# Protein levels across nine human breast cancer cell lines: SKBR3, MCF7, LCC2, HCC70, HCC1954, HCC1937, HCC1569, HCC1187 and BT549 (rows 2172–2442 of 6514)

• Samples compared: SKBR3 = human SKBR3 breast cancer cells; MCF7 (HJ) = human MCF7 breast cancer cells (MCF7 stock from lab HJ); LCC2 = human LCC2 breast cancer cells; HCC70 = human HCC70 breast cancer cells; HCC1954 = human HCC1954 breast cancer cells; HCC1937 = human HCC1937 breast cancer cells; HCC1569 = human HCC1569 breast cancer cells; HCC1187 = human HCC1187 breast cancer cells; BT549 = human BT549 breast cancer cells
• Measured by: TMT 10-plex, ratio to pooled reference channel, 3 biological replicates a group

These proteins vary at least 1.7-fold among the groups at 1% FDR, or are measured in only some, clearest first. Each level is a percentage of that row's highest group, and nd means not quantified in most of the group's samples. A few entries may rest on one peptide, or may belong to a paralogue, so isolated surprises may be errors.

gene	name	SKBR3	MCF7 (HJ)	LCC2	HCC70	HCC1954	HCC1937	HCC1569	HCC1187	BT549
ARG2	Arginase-2, mitochondrial	32	27	29	55	31	100	37	54	78
PLEKHA7	Pleckstrin homology domain-containing family A member 7	100	87	65	64	83	66	44	58	36
SLC3A2	Amino acid transporter heavy chain SLC3A2	71	40	65	73	98	100	52	67	67
YOD1	Ubiquitin thioesterase OTU1	100	24	26	47	59	59	61	51	52
RPRD1A	Regulation of nuclear pre-mRNA domain-containing protein 1A	50	68	71	46	64	35	77	100	60
EGFL7	Epidermal growth factor-like protein 7	35	38	50	14	42	27	100	59	30
USP47	Ubiquitin carboxyl-terminal hydrolase 47	72	59	62	39	56	48	48	100	56
ST6GALNAC4	Alpha-N-acetyl-neuraminyl-2,3-beta-galactosyl-1,3-N-acetyl-galactosaminide alpha-2,6-sialyltransferase	100	25	24	61	22	31	26	26	52
NIPSNAP2	Protein NipSnap homolog 2	60	49	41	98	64	66	81	100	66
ANLN	Anillin	61	43	43	81	96	100	54	51	99
COA6	Cytochrome c oxidase assembly factor 6 homolog	95	54	71	39	63	63	57	83	100
LRSAM1	E3 ubiquitin-protein ligase LRSAM1	84	100	81	67	47	45	38	56	51
TRAF3	TNF receptor-associated factor 3	44	30	39	37	36	38	33	100	54
PLEKHA1	Pleckstrin homology domain-containing family A member 1	49	39	42	54	44	100	38	46	36
ACADVL	Very long-chain specific acyl-CoA dehydrogenase, mitochondrial	100	65	51	61	60	76	61	39	62
SEMA3C	Semaphorin-3C	71	93	90	48	54	48	39	59	100
GPR39	G-protein coupled receptor 39	60	26	27	47	100	57	31	20	43
GALNT10	Polypeptide N-acetylgalactosaminyltransferase 10	100	43	42	32	35	57	39	35	73
LRPAP1	Alpha-2-macroglobulin receptor-associated protein	37	86	56	54	59	49	100	52	94
MFSD6	Major facilitator superfamily domain-containing protein 6	80	37	57	100	57	56	32	47	33
AGPAT4	1-acyl-sn-glycerol-3-phosphate acyltransferase delta	33	23	25	26	29	31	51	60	100
TUBB6	Tubulin beta-6 chain	35	38	54	57	44	86	73	78	100
SLC25A20	Mitochondrial carnitine/acylcarnitine carrier protein	32	58	54	67	62	74	71	53	100
FAF1	FAS-associated factor 1	100	66	40	100	64	81	71	81	81
LSR	Lipolysis-stimulated lipoprotein receptor	51	58	57	100	88	82	52	66	40
SKA1	SKA complex subunit 1	38	54	54	54	83	44	50	100	86
PRDX6	Peroxiredoxin-6	74	59	60	47	49	100	62	58	40
SLC12A2	Solute carrier family 12 member 2	42	93	75	100	100	57	44	77	65
VILL	Villin-like protein	24	25	18	91	35	100	27	32	23
DENND2B	DENN domain-containing protein 2B	65	31	32	76	95	94	100	70	61
CD320	CD320 antigen	40	26	45	36	25	49	24	38	100
STMN1	Stathmin	37	64	52	93	53	54	44	100	81
CNNM3	Metal transporter CNNM3	44	50	64	56	44	62	100	36	43
THEMIS2	Protein THEMIS2	33	27	28	100	34	38	56	31	74
NAXE	NAD(P)H-hydrate epimerase	100	47	61	43	56	62	58	58	40
ATP1A1	Sodium/potassium-transporting ATPase subunit alpha-1	84	51	42	97	57	100	51	52	73
UBR3	E3 ubiquitin-protein ligase UBR3	100	84	81	60	74	76	48	50	41
EYA3	Protein phosphatase EYA3	33	54	47	66	56	50	100	59	50
YBEY	Endoribonuclease YbeY	27	45	41	18	39	59	73	50	100
TWF1	Twinfilin-1	52	59	62	47	100	57	47	39	44
STK3	Serine/threonine-protein kinase 3	42	47	54	57	100	88	78	52	51
TFRC	Transferrin receptor protein 1	90	47	53	62	89	82	75	40	100
ANXA5	Annexin A5	50	45	46	52	50	49	80	41	100
MUC4	Mucin-4	15	16	16	51	15	100	12	18	15
ABCB8	Mitochondrial potassium channel ATP-binding subunit	100	51	42	46	50	39	79	38	49
GNPAT	Dihydroxyacetone phosphate acyltransferase	45	34	37	83	48	75	58	100	69
EPS8	Epidermal growth factor receptor kinase substrate 8	40	64	59	78	83	100	66	83	96
TIMP1	Metalloproteinase inhibitor 1	21	51	19	30	53	52	88	22	100
XPR1	Solute carrier family 53 member 1	32	33	34	39	61	33	100	35	59
KIF21B	Kinesin-like protein KIF21B	32	36	29	47	45	40	62	100	46
MPI	Mannose-6-phosphate isomerase	100	85	83	51	42	51	64	39	52
RDH13	retinol dehydrogenase 13 (all-trans/9-cis)	100	47	43	41	49	69	50	44	43
GGT6	Glutathione hydrolase 6	100	18	84	33	54	21	13	21	19
THYN1	Thymocyte nuclear protein 1	44	54	52	78	42	100	80	77	52
TCEAL4	Transcription elongation factor A protein-like 4	43	100	73	38	41	37	38	76	54
ZDHHC20	Palmitoyltransferase ZDHHC20	35	92	80	64	66	56	59	71	100
CETN3	Centrin-3	37	93	100	59	62	47	49	39	62
GLA	Alpha-galactosidase A	38	100	80	43	52	39	63	59	39
TINAGL1	Tubulointerstitial nephritis antigen-like	68	29	35	71	100	95	62	64	26
BOLA3	BolA-like protein 3	100	57	84	53	75	57	82	38	51
H1-10	Histone H1.10	42	100	67	94	46	42	68	43	49
DCUN1D5	DCN1-like protein 5	63	35	46	44	94	46	87	100	67
IFIH1	Interferon-induced helicase C domain-containing protein 1	74	43	82	62	77	100	42	98	70
PADI2	Protein-arginine deiminase type-2	100	33	63	77	42	69	35	100	45
TMEM43	Transmembrane protein 43	42	51	47	45	51	50	38	48	100
HEATR3	HEAT repeat-containing protein 3	97	39	45	83	100	87	49	67	50
FLYWCH2	FLYWCH family member 2	62	89	100	71	51	53	66	37	50
STAM2	Signal transducing adapter molecule 2	56	100	83	67	60	52	40	42	38
IDH3A	Isocitrate dehydrogenase [NAD] subunit alpha, mitochondrial	100	64	59	54	66	50	74	39	47
CIRBP	Cold-inducible RNA-binding protein	50	100	76	56	62	59	41	81	49
CCSER1	Serine-rich coiled-coil domain-containing protein 1	100	58	60	62	66	41	59	77	37
C1GALT1C1	C1GALT1-specific chaperone 1	63	38	33	76	44	48	53	94	100
SDSL	Serine dehydratase-like	100	77	45	45	55	43	37	53	37
NUB1	NEDD8 ultimate buster 1	50	48	42	61	62	45	100	70	41
ASPHD1	Aspartate beta-hydroxylase domain-containing protein 1	28	19	24	40	26	50	35	22	100
TCF3	Transcription factor E2-alpha	33	35	65	33	44	40	31	100	36
SRPRA	Signal recognition particle receptor subunit alpha	100	45	42	53	40	60	54	57	64
SLC7A5	Large neutral amino acids transporter small subunit 1	68	36	63	76	93	100	57	75	64
PHKA2	Phosphorylase b kinase regulatory subunit alpha, liver isoform	100	52	66	42	50	49	59	48	32
DTNA	Dystrobrevin alpha	32	95	73	73	89	36	40	77	100
BCAR1	Breast cancer anti-estrogen resistance protein 1	49	50	52	71	97	83	43	47	100
LIMD2	LIM domain-containing protein 2	16	44	16	41	29	28	40	100	46
QSOX1	Sulfhydryl oxidase 1	49	43	46	100	73	66	47	42	64
HSDL1	Inactive hydroxysteroid dehydrogenase-like protein 1	33	100	93	52	41	34	34	38	44
DTX2	Probable E3 ubiquitin-protein ligase DTX2	47	29	33	55	71	57	56	63	100
LBR	Delta(14)-sterol reductase LBR	44	42	48	76	53	62	90	100	73
KEAP1	Kelch-like ECH-associated protein 1	41	53	64	61	40	71	59	51	100
ITGAV	Integrin alpha-V	51	46	41	100	61	76	78	52	76
PHYH	Phytanoyl-CoA dioxygenase, peroxisomal	37	71	40	100	46	87	100	67	60
SUCLG1	Succinate--CoA ligase [ADP/GDP-forming] subunit alpha, mitochondrial	100	70	55	62	55	67	73	52	39
RWDD2B	RWD domain-containing protein 2B	53	88	85	22	72	55	100	64	78
SUMF2	Inactive C-alpha-formylglycine-generating enzyme 2	84	52	37	100	43	54	59	51	65
TOR1A	Torsin-1A	36	76	49	41	54	39	47	53	100
INAVA	Innate immunity activator protein	69	35	29	74	70	52	58	100	37
SLC45A4	Solute carrier family 45 member 4	19	25	23	25	23	54	22	100	35
ARFIP2	Arfaptin-2	100	35	68	34	34	34	32	64	29
MLYCD	Malonyl-CoA decarboxylase, mitochondrial	49	100	74	64	58	64	39	42	37
CAND2	Cullin-associated NEDD8-dissociated protein 2	20	19	19	47	22	27	23	52	100
ZHX2	Zinc fingers and homeoboxes protein 2	81	73	100	68	83	59	40	64	41
HHIP	Hedgehog-interacting protein	21	26	20	28	25	25	34	32	100
PDP1	[Pyruvate dehydrogenase [acetyl-transferring]]-phosphatase 1, mitochondrial	37	51	53	87	95	100	73	60	82
HACD2	Very-long-chain (3R)-3-hydroxyacyl-CoA dehydratase 2	37	64	44	100	58	69	49	52	37
CCDC25	Coiled-coil domain-containing protein 25	36	73	54	35	44	52	50	64	100
TCIRG1	V-type proton ATPase 116 kDa subunit a 3	66	47	35	93	45	45	55	79	100
COX17	Cytochrome c oxidase copper chaperone	80	65	100	56	62	91	74	39	42
MLH1	DNA mismatch repair protein Mlh1	89	88	100	85	80	73	37	83	79
DCP1B	mRNA-decapping enzyme 1B	67	88	88	72	34	85	69	100	80
C1QBP	Complement component 1 Q subcomponent-binding protein, mitochondrial	89	74	67	38	79	58	71	52	100
UQCC1	Ubiquinol-cytochrome c reductase complex assembly factor 1	100	39	53	38	35	41	41	40	66
PANK2	Pantothenate kinase 2, mitochondrial	63	37	37	51	62	92	63	100	65
COL3A1	Collagen alpha-1(III) chain	25	24	23	25	24	26	28	48	100
TP53I3	Quinone oxidoreductase PIG3	45	35	100	61	77	72	75	74	44
AFAP1L1	Actin filament-associated protein 1-like 1	22	15	15	22	21	100	22	29	31
VPS35L	VPS35 endosomal protein-sorting factor-like	35	96	37	64	56	78	39	87	100
POLB	DNA polymerase beta	40	40	41	42	97	94	63	100	45
PLEKHF2	Pleckstrin homology domain-containing family F member 2	43	74	100	67	83	64	76	66	40
NSD2	Histone-lysine N-methyltransferase NSD2	47	72	99	55	66	41	59	100	69
LIPA	Lysosomal acid lipase/cholesteryl ester hydrolase	53	40	65	74	82	96	100	66	50
YAP1	Transcriptional coactivator YAP1	59	39	41	53	100	63	75	100	56
SOD1	Superoxide dismutase [Cu-Zn]	47	50	44	49	49	44	100	53	40
CNPY3	Protein canopy homolog 3	38	65	67	72	50	68	100	48	66
ESRP2	Epithelial splicing regulatory protein 2	92	97	100	69	97	73	45	93	36
NAGLU	Alpha-N-acetylglucosaminidase	41	100	61	67	44	46	59	45	35
GTF3C3	General transcription factor 3C polypeptide 3	38	100	85	77	78	88	89	73	57
RANBP3	Ran-binding protein 3	59	41	45	44	52	57	73	100	49
SLC19A2	Thiamine transporter 1	31	33	100	31	36	34	37	37	45
SH3BP1	SH3 domain-binding protein 1	45	38	56	100	53	74	88	54	62
TRIM36	E3 ubiquitin-protein ligase TRIM36	22	42	100	23	31	24	37	59	52
PFKM	ATP-dependent 6-phosphofructokinase, muscle type	100	54	82	43	47	45	76	47	50
PHKA1	phosphorylase kinase, alpha 1 (muscle)	88	58	42	100	97	61	35	48	38
SMYD4	Protein-lysine N-methyltransferase SMYD4	30	69	68	47	66	100	56	47	65
CGN	Cingulin	62	100	70	96	81	54	89	73	42
ABCD3	ATP-binding cassette sub-family D member 3	71	42	42	100	53	76	51	51	47
PHF2	Lysine-specific demethylase PHF2	57	100	63	58	52	53	43	54	40
TRMT10A	tRNA methyltransferase 10 homolog A	100	56	59	42	64	36	41	56	36
VMP1	Vacuole membrane protein 1	35	100	59	43	41	40	36	36	30
DNAJA4	DnaJ homolog subfamily A member 4	72	85	77	72	36	100	42	40	32
PAX6	Paired box protein Pax-6	30	26	23	84	47	68	47	50	100
CD276	CD276 antigen	39	100	79	82	79	71	67	86	51
YBX3	Y-box-binding protein 3	47	38	50	68	53	100	46	62	48
RNF19B	E3 ubiquitin-protein ligase RNF19B	30	29	26	31	34	33	34	33	100
RRM2B	Ribonucleoside-diphosphate reductase subunit M2 B	39	100	81	46	70	46	63	38	52
MLPH	Melanophilin	76	93	100	58	56	35	29	30	70
CD59	CD59 glycoprotein	64	38	36	100	59	59	80	60	78
RIC1	Guanine nucleotide exchange factor subunit RIC1	34	35	30	44	100	42	35	41	63
GPAT3	Glycerol-3-phosphate acyltransferase 3	28	35	28	25	100	74	67	24	33
HDAC11	Histone deacetylase 11	100	83	51	43	31	34	27	24	24
VAV3	Guanine nucleotide exchange factor VAV3	55	100	34	50	32	28	32	29	26
SIGMAR1	Sigma non-opioid intracellular receptor 1	39	40	32	90	35	56	63	34	100
ASL	Argininosuccinate lyase	79	63	45	100	56	47	69	39	41
BNIP3L	BCL2/adenovirus E1B 19 kDa protein-interacting protein 3-like	33	55	61	28	30	31	40	41	100
HMCN1	Hemicentin-1	23	100	21	29	23	25	24	23	26
ZMYM4	Zinc finger MYM-type protein 4	46	44	41	65	44	47	49	100	58
STXBP1	Syntaxin-binding protein 1	100	40	34	44	37	47	55	35	87
SPAG5	Sperm-associated antigen 5	77	41	50	45	100	69	47	57	67
BCAT2	Branched-chain-amino-acid aminotransferase, mitochondrial	100	93	86	79	59	52	43	62	47
KIAA0513	Uncharacterized protein KIAA0513	100	94	52	55	91	57	32	43	44
ARHGAP26	Rho GTPase-activating protein 26	37	49	33	60	52	100	77	96	76
HDDC3	Guanosine-3',5'-bis(diphosphate) 3'-pyrophosphohydrolase MESH1	52	100	70	41	35	37	33	28	27
GCLM	Glutamate--cysteine ligase regulatory subunit	46	36	41	100	86	89	45	71	67
GLT8D1	Glycosyltransferase 8 domain-containing protein 1	50	53	50	39	39	38	41	69	100
EMB	Embigin	94	100	69	35	40	51	42	83	86
BCAT1	Branched-chain-amino-acid aminotransferase, cytosolic	26	24	21	22	23	97	81	100	90
PDLIM1	PDZ and LIM domain protein 1	45	45	45	95	93	100	67	60	45
ABR	Active breakpoint cluster region-related protein	35	100	64	46	46	59	44	43	56
MAP7D1	MAP7 domain-containing protein 1	47	43	41	88	72	72	80	88	100
FYTTD1	UAP56-interacting factor	48	60	49	100	58	89	37	96	65
STX12	Syntaxin-12	44	58	41	82	54	47	51	49	100
FMNL1	Formin-like protein 1	26	37	41	64	28	100	28	34	33
ACLY	ATP-citrate synthase	100	43	67	41	50	46	48	48	53
RAP1A	Ras-related protein Rap-1A	52	70	49	100	49	78	44	36	54
SMCHD1	Structural maintenance of chromosomes flexible hinge domain-containing protein 1	41	42	45	49	58	57	49	100	55
TMEM63A	Mechanosensitive cation channel TMEM63A	100	39	43	85	58	71	47	57	45
TDRD7	Tudor domain-containing protein 7	42	80	63	80	74	84	45	100	91
ATP2C1	Calcium-transporting ATPase type 2C member 1	48	42	41	100	62	56	64	56	63
FZD6	Frizzled-6	39	85	100	64	83	75	57	44	71
GALE	UDP-glucose 4-epimerase	70	47	37	100	39	53	50	35	46
ETFDH	Electron transfer flavoprotein-ubiquinone oxidoreductase, mitochondrial	100	56	72	55	41	58	61	45	69
ADAM15	Disintegrin and metalloproteinase domain-containing protein 15	44	54	56	100	97	39	50	39	41
TXNDC15	Thioredoxin domain-containing protein 15	35	35	35	46	42	58	53	40	100
PPFIBP1	Liprin-beta-1	44	46	43	66	43	74	60	67	100
CSPP1	Centrosome and spindle pole-associated protein 1	45	39	47	46	56	69	60	59	100
TBC1D10B	TBC1 domain family member 10B	82	100	80	39	65	83	58	63	63
TOE1	Target of EGR1 protein 1	100	41	47	75	67	62	59	79	76
RIOX2	Ribosomal oxygenase 2	74	39	49	51	52	64	100	41	57
USP22	Ubiquitin carboxyl-terminal hydrolase 22	42	51	48	37	65	62	100	68	71
TCF12	Transcription factor 12	32	28	31	39	42	41	38	100	38
ZFTRAF1	Zinc finger TRAF-type-containing protein 1	41	51	38	50	37	78	100	91	72
EHD1	EH domain-containing protein 1	85	48	43	52	76	100	54	91	73
STK4	Serine/threonine-protein kinase 4	49	45	52	43	51	54	87	43	100
SEPTIN8	Septin-8	40	100	50	79	58	64	51	86	41
RAB24	Ras-related protein Rab-24	70	70	100	41	66	62	62	43	71
MANF	mesencephalic astrocyte-derived neurotrophic factor	42	51	47	62	59	52	100	71	87
PCSK6	Proprotein convertase subtilisin/kexin type 6	20	27	22	24	24	29	100	30	22
PEG10	Retrotransposon-derived protein PEG10	38	19	23	21	32	32	100	22	35
LTA4H	Leukotriene A-4 hydrolase	72	59	100	63	57	61	42	47	41
CAVIN2	Caveolae-associated protein 2	23	19	24	32	79	65	17	23	100
LRRFIP1	Leucine-rich repeat flightless-interacting protein 1	94	81	71	100	77	52	43	46	56
TOMM34	Mitochondrial import receptor subunit TOM34	57	41	49	57	64	68	100	49	59
MIDEAS	Mitotic deacetylase-associated SANT domain protein	91	100	81	72	66	55	63	41	61
SLC7A1	High affinity cationic amino acid transporter 1	38	38	48	48	43	54	36	56	100
SYNJ2	Synaptojanin-2	47	53	41	64	64	47	45	82	100
SND1	Staphylococcal nuclease domain-containing protein 1	100	42	42	49	51	44	65	48	48
RECQL	ATP-dependent DNA helicase Q1	51	63	69	77	42	92	77	94	100
FBXO22	F-box only protein 22	55	100	85	60	50	66	72	33	42
RAP2A	Ras-related protein Rap-2a	73	46	46	40	47	55	48	100	76
PDK3	[Pyruvate dehydrogenase (acetyl-transferring)] kinase isozyme 3, mitochondrial	39	70	69	87	47	42	88	100	44
B3GAT3	Galactosylgalactosylxylosylprotein 3-beta-glucuronosyltransferase 3	50	69	43	59	40	49	61	64	100
CHCHD6	MICOS complex subunit MIC25	100	70	98	51	78	94	83	40	57
PTGR3	Prostaglandin reductase 3	62	51	65	71	47	41	100	44	51
DOCK6	Dedicator of cytokinesis protein 6	43	100	91	65	58	58	57	36	44
PARD3	Partitioning defective 3 homolog	56	51	44	100	50	66	41	52	58
GJB5	Gap junction beta-5 protein	23	18	13	72	67	100	22	19	17
PCDH7	Protocadherin-7	30	100	25	72	71	35	38	27	54
PSTPIP2	Proline-serine-threonine phosphatase-interacting protein 2	68	44	58	41	100	40	45	84	64
STK38L	Serine/threonine-protein kinase 38-like	74	46	47	41	54	64	98	100	47
TDP1	Tyrosyl-DNA phosphodiesterase 1	100	70	71	48	57	39	48	71	46
MICALL1	MICAL-like protein 1	51	41	41	80	66	99	92	81	100
SLC25A14	Brain mitochondrial carrier protein 1	43	37	53	34	47	32	48	44	100
SP100	Nuclear autoantigen Sp-100	34	52	52	100	53	73	53	85	86
PICK1	PRKCA-binding protein	100	81	85	61	52	48	38	68	40
GNA13	Guanine nucleotide-binding protein subunit alpha-13	89	100	38	56	65	45	54	48	66
UBE2C	Ubiquitin-conjugating enzyme E2 C	44	44	57	37	64	56	100	41	56
PCP4	Calmodulin regulator protein PCP4	65	100	27	32	23	30	21	24	27
SRGAP1	SLIT-ROBO Rho GTPase-activating protein 1	77	54	40	53	70	78	58	45	100
TMEM248	Transmembrane protein 248	53	34	29	34	38	27	46	48	100
KLHL5	Kelch-like protein 5	37	50	32	65	100	68	59	58	85
TACC3	Transforming acidic coiled-coil-containing protein 3	40	53	74	67	100	63	50	82	81
CLIC4	Chloride intracellular channel protein 4	53	55	43	84	52	91	87	82	100
COA1	Cytochrome c oxidase assembly factor 1 homolog	100	42	41	40	36	45	46	38	45
FAM91A1	Protein FAM91A1	100	77	87	60	77	75	59	35	57
ALDOC	Fructose-bisphosphate aldolase C	71	54	73	43	40	44	100	31	51
SLC22A5	Organic cation/carnitine transporter 2	100	70	88	32	92	38	42	40	26
C1orf198	Uncharacterized protein C1orf198	39	38	38	46	43	48	55	100	38
FAM219B	Protein FAM219B	42	100	73	38	32	29	30	48	49
PPFIA3	Liprin-alpha-3	80	63	100	63	63	45	62	37	44
H1-5	Histone H1.5	69	100	90	78	63	54	42	72	54
METAP2	Methionine aminopeptidase 2	35	67	100	35	62	88	41	56	41
NETO2	Neuropilin and tolloid-like protein 2	20	20	30	33	30	47	32	44	100
COQ9	Ubiquinone biosynthesis protein COQ9, mitochondrial	100	39	49	61	52	56	46	47	41
RRM2	Ribonucleoside-diphosphate reductase subunit M2	60	66	100	62	85	60	42	53	48
CD151	CD151 antigen	69	44	40	75	57	74	63	56	100
CEMIP2	Cell surface hyaluronidase CEMIP2	49	53	40	59	74	100	69	47	90
ATF2	Cyclic AMP-dependent transcription factor ATF-2	37	62	65	72	45	68	100	70	54
CERS1	Ceramide synthase 1	22	56	66	22	32	40	27	100	63
KIF20A	Kinesin-like protein KIF20A	42	54	58	56	100	77	64	71	91
CENPF	Centromere protein F	67	43	54	80	88	73	89	100	92
ZCCHC24	Zinc finger CCHC domain-containing protein 24	40	32	33	27	27	38	45	100	31
PPT1	Palmitoyl-protein thioesterase 1	100	49	81	53	51	42	46	43	32
RPS6KA4	Ribosomal protein S6 kinase alpha-4	64	59	51	69	91	100	57	40	43
MAFF	Transcription factor MafF	48	25	25	34	60	50	68	31	100
FGD6	FYVE, RhoGEF and PH domain-containing protein 6	61	37	44	67	100	76	44	93	43
MACF1	Microtubule-actin cross-linking factor 1, isoforms 1/2/3/4/5	42	52	54	93	60	65	100	69	78
ACYP1	Acylphosphatase-1	38	70	56	85	50	52	40	65	100
MCRIP1	Mapk-regulated corepressor-interacting protein 1	34	73	66	56	50	52	57	100	67
ACTN1	Alpha-actinin-1	43	58	44	78	100	85	58	63	80
NECTIN4	Nectin-4	64	51	62	99	59	53	39	100	39
CDCA7L	Cell division cycle-associated 7-like protein	35	43	37	100	75	64	48	56	56
FUCA2	Plasma alpha-L-fucosidase	49	100	67	56	51	47	46	36	60
RAB9B	Ras-related protein Rab-9B	21	43	100	27	34	27	37	80	41
CROT	Peroxisomal carnitine O-octanoyltransferase	100	53	65	31	89	43	43	29	37
LUZP1	Leucine zipper protein 1	61	50	43	91	100	94	56	76	85
STK24	Serine/threonine-protein kinase 24	58	44	41	64	60	100	53	55	58
ADAM10	Disintegrin and metalloproteinase domain-containing protein 10	64	57	42	100	85	77	60	49	65
FUOM	Fucose mutarotase	28	13	28	36	12	57	100	13	20
PCDHB8	protocadherin beta 8	18	100	64	51	23	66	20	29	20
PTPRK	Receptor-type tyrosine-protein phosphatase kappa	55	71	41	75	57	54	45	69	100
TSPAN6	Tetraspanin-6	35	43	42	73	70	65	61	100	62
PTPRS	Receptor-type tyrosine-protein phosphatase S	38	77	56	55	48	55	82	37	100
PRPS2	Ribose-phosphate pyrophosphokinase 2	40	79	76	100	77	83	87	82	63
MAPDA	N6-Methyl-AMP deaminase	100	52	54	65	32	68	66	66	49